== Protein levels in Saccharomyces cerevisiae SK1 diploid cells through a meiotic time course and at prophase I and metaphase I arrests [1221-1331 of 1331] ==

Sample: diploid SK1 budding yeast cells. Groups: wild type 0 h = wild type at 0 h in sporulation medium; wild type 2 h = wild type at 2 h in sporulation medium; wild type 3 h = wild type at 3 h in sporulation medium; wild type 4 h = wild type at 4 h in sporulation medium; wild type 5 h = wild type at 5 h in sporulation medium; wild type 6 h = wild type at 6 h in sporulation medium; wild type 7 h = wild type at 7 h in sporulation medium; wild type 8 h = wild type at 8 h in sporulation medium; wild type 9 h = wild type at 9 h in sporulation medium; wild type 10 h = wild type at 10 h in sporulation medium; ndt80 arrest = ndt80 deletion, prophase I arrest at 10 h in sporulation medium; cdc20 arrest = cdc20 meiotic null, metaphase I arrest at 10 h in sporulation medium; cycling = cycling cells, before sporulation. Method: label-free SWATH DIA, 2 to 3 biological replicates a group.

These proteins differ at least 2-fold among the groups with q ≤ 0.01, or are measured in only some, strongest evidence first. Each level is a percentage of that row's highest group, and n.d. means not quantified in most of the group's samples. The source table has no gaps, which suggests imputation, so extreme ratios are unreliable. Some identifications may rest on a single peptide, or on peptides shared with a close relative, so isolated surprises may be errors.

symbol,protein,wild type 0 h,wild type 2 h,wild type 3 h,wild type 4 h,wild type 5 h,wild type 6 h,wild type 7 h,wild type 8 h,wild type 9 h,wild type 10 h,ndt80 arrest,cdc20 arrest,cycling
"c(""YFR037C",,47,69,85,76,89,87,66,93,93,100,81,73,41
PXR1,Protein PXR1,54,55,58,55,52,53,52,58,65,58,53,48,100
"c(""YDR300C",,100,40,42,38,41,51,89,94,70,56,75,53,39
SPF1,Endoplasmic reticulum transmembrane helix translocase,57,62,61,66,57,65,66,50,52,52,60,68,100
GCD10,tRNA (adenine(58)-N(1))-methyltransferase non-catalytic subunit TRM6,45,46,52,57,42,68,58,50,48,53,56,56,100
MDM35,Mitochondrial distribution and morphology protein 35,100,91,71,62,76,61,57,58,50,54,67,63,48
RPS9A,Small ribosomal subunit protein uS4A,52,56,66,46,55,35,38,38,35,40,38,46,100
UBP2,Ubiquitin carboxyl-terminal hydrolase 2,52,62,57,48,54,52,66,79,80,63,63,100,49
"c(""YOR126C",,64,58,61,60,57,64,63,76,100,96,65,56,41
NCA2,Nuclear control of ATPase protein 2,60,73,100,68,49,61,49,44,44,37,64,39,41
"c(""YGR118W",,57,61,75,51,45,43,45,41,44,34,49,49,100
CDC26,Anaphase-promoting complex subunit CDC26,52,50,44,51,41,44,37,43,72,40,42,100,46
GND2,"6-phosphogluconate dehydrogenase, decarboxylating 2",48,59,57,63,66,64,69,65,65,71,87,100,37
SSH1,Sec sixty-one protein homolog,43,42,42,53,42,46,62,49,44,49,57,67,100
ATO3,Ammonia transport outward protein 3,53,78,90,85,80,100,89,87,78,82,79,68,48
SLM1,"Phosphatidylinositol 4,5-bisphosphate-binding protein SLM1",64,79,72,79,84,88,98,88,91,100,82,89,43
SOL2,6-phosphogluconolactonase-like protein 2,64,76,79,81,78,91,83,95,86,100,90,81,43
ACL4,Assembly chaperone of RPL4,48,51,45,48,50,46,43,47,53,45,42,50,100
"c(""YDR505C",,40,73,49,41,37,52,37,39,73,36,31,100,31
BCS1,Mitochondrial chaperone BCS1,43,66,52,66,58,50,47,40,40,58,43,38,100
MRH1,Protein MRH1,73,71,62,59,52,55,59,55,68,64,49,65,100
YMR206W,Uncharacterized protein YMR206W,34,54,47,63,73,75,79,100,81,68,90,68,37
PEA2,Protein PEA2,56,63,61,58,47,59,79,95,92,100,60,69,67
MVP1,Sorting nexin MVP1,41,46,68,64,62,92,94,80,82,83,90,100,51
ECM21,Protein ECM21,55,58,55,59,62,70,81,95,75,82,68,100,47
TOM1,E3 ubiquitin-protein ligase TOM1,42,36,48,35,48,45,67,63,34,71,58,100,39
ENP2,Ribosome biogenesis protein ENP2,57,56,55,52,55,53,51,50,59,49,57,51,100
SPB4,ATP-dependent rRNA helicase SPB4,50,49,58,46,44,40,43,47,50,40,44,39,100
YDL124W,NADPH-dependent alpha-keto amide reductase,74,70,68,69,74,73,68,71,80,71,100,83,33
SPS1,Sporulation-specific protein 1,63,56,59,56,56,52,48,66,97,81,58,100,49
HAP3,Transcriptional activator HAP3,79,76,44,82,89,69,91,98,100,95,89,88,38
RPB2,DNA-directed RNA polymerase II subunit RPB2,68,62,64,63,53,60,56,49,57,50,57,61,100
"c(""YDL021W",,100,87,73,89,86,77,78,86,80,89,80,59,49
RPS21A,Small ribosomal subunit protein eS21A,100,84,78,71,78,65,54,65,56,67,59,48,100
RIA1,Ribosome assembly protein 1,54,56,70,53,58,52,46,51,52,51,53,50,100
ELC1,Elongin-C,100,68,71,64,75,46,46,44,52,46,83,40,54
LYS21,"Homocitrate synthase, mitochondrial",43,54,53,55,52,53,60,66,66,52,56,62,100
ERP2,Protein ERP2,66,63,69,66,58,67,65,66,48,56,56,68,100
GDE1,Glycerophosphocholine phosphodiesterase GDE1,61,53,49,59,58,57,84,54,82,83,51,100,51
HXT14,Hexose transporter HXT14,58,53,64,55,59,51,46,49,98,100,50,96,57
TGL4,Triacylglycerol lipase 4,49,39,55,45,54,45,39,59,94,51,43,100,49
QCR7,"Cytochrome b-c1 complex subunit 7, mitochondrial",100,91,84,87,95,80,80,86,75,88,67,60,49
SLZ1,Sporulation-specific with a leucine zipper motif protein 1,47,50,57,58,55,84,94,74,62,66,100,85,53
HEM13,Oxygen-dependent coproporphyrinogen-III oxidase,64,61,58,59,69,64,57,67,62,67,63,49,100
RPL21A,Large ribosomal subunit protein eL21A,92,85,70,100,70,74,69,51,50,55,66,67,40
PRM4,Pheromone-regulated membrane protein 4,55,51,51,63,68,78,83,84,87,90,100,72,43
UBX7,UBX domain-containing protein 7,100,62,55,63,72,47,38,51,52,48,53,52,36
MIC12,MICOS complex subunit MIC12,100,91,93,77,87,69,80,69,66,69,68,69,48
ERV14,ER-derived vesicles protein ERV14,57,64,69,61,48,77,68,57,53,45,61,61,100
PGC1,Phosphatidylglycerol phospholipase C,62,80,52,65,68,87,91,96,40,70,86,62,100
NOP10,H/ACA ribonucleoprotein complex subunit NOP10,79,74,71,72,80,61,53,57,56,55,53,49,100
YDL144C,Uncharacterized protein YDL144C,83,87,93,85,79,89,84,70,68,88,71,100,47
RPL26B,Large ribosomal subunit protein uL24B,72,76,70,75,77,71,63,60,49,56,56,55,100
GAT4,Protein GAT4,50,35,50,41,49,41,36,64,40,100,40,49,41
YJR096W,Uncharacterized oxidoreductase YJR096W,80,83,74,81,83,85,82,84,80,100,92,82,45
HXT6/HXT3/HXT4/…,High-affinity hexose transporter HXT6,66,81,75,100,77,43,56,45,37,41,98,48,55
NMT1,Glycylpeptide N-tetradecanoyltransferase,59,60,45,51,52,45,43,43,72,53,44,78,100
"c(""YKL043W",,58,44,40,49,47,71,44,63,40,43,40,70,100
YDL114W,Uncharacterized oxidoreductase YDL114W,53,43,58,49,57,49,43,56,74,81,46,100,49
ENA1,Sodium/potassium exporting P-type ATPase 1,52,61,68,73,82,79,86,80,80,100,65,63,46
BUD22,Bud site selection protein 22,49,50,62,50,50,45,48,52,55,53,48,44,100
"c(""YGR167W",,71,65,61,97,88,84,91,98,100,100,84,74,47
PHO86,Inorganic phosphate transporter PHO86,75,85,85,93,85,87,89,78,76,60,82,100,49
POL12,DNA polymerase alpha subunit B,47,57,71,72,78,81,81,91,89,71,93,100,77
YPT31,GTP-binding protein YPT31/YPT8,67,73,87,61,57,62,53,54,53,53,63,50,100
NGR1,Negative growth regulatory protein NGR1,67,84,100,64,85,84,82,79,97,98,76,68,40
YSA1,ADP-ribose pyrophosphatase,73,77,73,72,100,82,93,99,85,95,89,84,47
CHZ1,Histone H2A.Z-specific chaperone CHZ1,69,71,69,80,86,92,76,94,100,91,89,73,42
CDC53,Cell division control protein 53,55,57,59,50,57,77,70,77,63,65,84,100,55
UGO1,Mitochondrial fusion and transport protein UGO1,74,89,76,73,68,66,66,69,68,68,55,47,100
"c(""YGL049C",,65,69,73,59,42,48,63,47,58,43,58,53,100
TCD1,tRNA threonylcarbamoyladenosine dehydratase 1,59,55,47,79,49,48,41,49,47,40,67,53,100
FMP45,SUR7 family protein FMP45,58,69,62,66,70,65,75,63,73,80,96,100,44
COA4,Cytochrome oxidase assembly factor 4,100,64,48,49,71,53,44,49,62,53,72,78,39
YLR407W,Uncharacterized protein YLR407W,61,51,51,59,75,49,50,65,86,68,41,45,100
YLR257W,Uncharacterized protein YLR257W,77,70,69,68,64,71,67,69,59,67,53,45,100
MGR3,Mitochondrial inner membrane i-AAA protease supercomplex subunit MGR3,55,53,49,59,50,72,86,57,57,59,74,100,49
BET1,Protein transport protein BET1,66,58,47,67,62,59,66,68,44,45,75,40,100
YGL185C,Putative 2-hydroxyacid dehydrogenase YGL185C,40,61,44,67,62,55,92,69,46,55,100,97,47
GET2,Golgi to ER traffic protein 2,66,66,59,68,60,72,68,61,54,50,64,65,100
MCD4,GPI ethanolamine phosphate transferase 1,43,49,64,60,56,68,87,66,76,80,74,100,62
VMA3,V-type proton ATPase subunit c,67,74,82,71,64,97,95,79,84,83,84,100,43
SWA2,Auxilin-like clathrin uncoating factor SWA2,88,94,86,100,83,92,80,80,78,89,62,67,42
RAD51,DNA repair protein RAD51,47,56,58,61,78,78,82,95,92,96,100,84,66
PET10,Protein PET10,44,63,65,69,78,83,100,91,70,95,92,69,49
USO1,Intracellular protein transport protein USO1,89,81,73,85,100,89,73,87,58,61,64,44,41
VPS35,Vacuolar protein sorting-associated protein 35,57,57,53,48,46,73,82,70,79,65,82,100,79
PDR5,Pleiotropic ABC efflux transporter of multiple drugs,54,69,61,50,52,60,48,50,53,51,57,59,100
EMP24,Endosomal protein P24B,77,79,76,81,77,80,85,83,75,79,80,100,48
VAR1,Small ribosomal subunit protein uS3m,58,100,57,59,58,55,56,45,48,43,53,44,57
YPI1,Type 1 phosphatases regulator YPI1,61,67,66,79,85,80,96,100,75,81,82,69,44
QCR8,"Cytochrome b-c1 complex subunit 8, mitochondrial",84,94,88,100,90,94,100,82,82,84,82,93,44
MND1,Meiotic nuclear division protein 1,51,59,44,58,73,67,91,75,77,72,84,100,50
CBF1,Centromere-binding protein 1,59,63,69,57,95,86,80,100,82,70,78,67,49
FAU1,5-formyltetrahydrofolate cyclo-ligase,93,78,87,50,100,84,53,56,61,52,85,46,46
PKH1,Serine/threonine-protein kinase PKH1,52,62,70,53,65,50,92,70,54,82,60,100,45
CIS3,Cell wall mannoprotein CIS3,63,56,49,53,74,52,53,92,100,86,57,70,86
ANB1,Eukaryotic translation initiation factor 5A-2,72,66,72,69,83,78,77,74,71,62,61,48,100
YBR255C-A,Uncharacterized protein YBR255C-A,51,53,60,47,61,57,83,72,79,87,78,100,53
"c(""YGR092W",,66,63,75,60,50,60,69,65,79,75,60,87,100
MIC27,MICOS complex subunit MIC27,76,100,72,69,72,77,60,55,69,65,81,61,46
"c(""YIL123W",,81,75,86,78,99,66,84,84,95,100,49,58,98
TY2B-B/TY2B-C/TY2A-C/…,Transposon Ty2-B Gag-Pol polyprotein,90,95,82,50,71,63,48,50,58,52,74,48,100
PGD1,Mediator of RNA polymerase II transcription subunit 3,66,66,71,46,98,92,100,94,64,68,81,70,59
YML079W,Uncharacterized protein YML079W,73,81,73,97,100,90,84,83,91,100,73,77,49
UTP30,Ribosome biogenesis protein UTP30,53,54,56,54,51,52,51,58,63,57,52,47,100
RRF1,"Ribosome-recycling factor, mitochondrial",100,59,70,63,67,62,53,51,64,60,64,59,48
SET2,"Histone-lysine N-methyltransferase, H3 lysine-36 specific",84,87,69,55,64,70,60,54,66,62,55,48,100
APL4,AP-1 complex subunit gamma-1,56,90,52,59,100,51,73,78,48,64,77,75,51
OST5,Dolichyl-diphosphooligosaccharide--protein glycosyltransferase subunit OST5,49,71,70,72,68,72,82,82,94,90,92,100,86
LCB1,Serine palmitoyltransferase 1,55,53,50,49,59,59,60,77,66,67,59,87,100